Nuclear proteomes of neurons, oligodendrocytes and microglia sorted from mouse cortex

Unfixed nuclei were isolated from frozen adult female mouse brain with the cerebellum removed. They were separated by fluorescence-activated nuclei sorting, using NeuN to mark neurons, Olig2 to mark oligodendrocytes and PU.1 to mark microglia. The same number of nuclei was collected for each cell type and analysed by label-free mass spectrometry adapted for low protein input. Neuronal nuclei are larger than glial nuclei, so an equal count of nuclei does not give equal amounts of protein.

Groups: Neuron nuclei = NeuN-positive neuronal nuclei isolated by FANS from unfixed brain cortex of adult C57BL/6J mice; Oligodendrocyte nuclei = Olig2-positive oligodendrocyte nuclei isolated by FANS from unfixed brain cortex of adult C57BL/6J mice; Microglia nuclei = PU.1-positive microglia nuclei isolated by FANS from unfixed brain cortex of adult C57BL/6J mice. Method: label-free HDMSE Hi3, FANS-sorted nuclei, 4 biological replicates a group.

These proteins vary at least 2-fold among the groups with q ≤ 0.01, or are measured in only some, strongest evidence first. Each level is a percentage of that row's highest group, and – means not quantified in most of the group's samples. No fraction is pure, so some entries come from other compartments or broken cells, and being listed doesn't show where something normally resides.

Fam120b: Neuron nuclei = 100, Oligodendrocyte nuclei = 1, Microglia nuclei = 4; Adar: Neuron nuclei = 100, Oligodendrocyte nuclei = 7, Microglia nuclei = 2; H1-5: Neuron nuclei = 8, Oligodendrocyte nuclei = 36, Microglia nuclei = 100; Matr3: Neuron nuclei = 100, Oligodendrocyte nuclei = 29, Microglia nuclei = 10; Fbll1: Neuron nuclei = 100, Oligodendrocyte nuclei = 18, Microglia nuclei = 10; Ilf2: Neuron nuclei = 100, Oligodendrocyte nuclei = 29, Microglia nuclei = 12; Camk2a: Neuron nuclei = 100, Oligodendrocyte nuclei = 16, Microglia nuclei = 16; Sf3b4: Neuron nuclei = 100, Oligodendrocyte nuclei = 42, Microglia nuclei = 24; Khdrbs3: Neuron nuclei = 100, Oligodendrocyte nuclei = 36, Microglia nuclei = 26; Arl8a: Neuron nuclei = 25, Oligodendrocyte nuclei = 89, Microglia nuclei = 100.

Neuronal nuclei carry the most CaMKIIα and the RNA-binding protein SLM2 (Khdrbs3), both characteristic of neurons, as well as nuclear RNA-processing proteins such as Matrin-3, ILF2 and ADAR. The linker histone H1.5 and the lysosome-associated small GTPase ARL8A are highest in microglial nuclei. CaMKIIα is mainly cytoplasmic and synaptic, which suggests that some material clinging to sorted nuclei is carried into the preparation.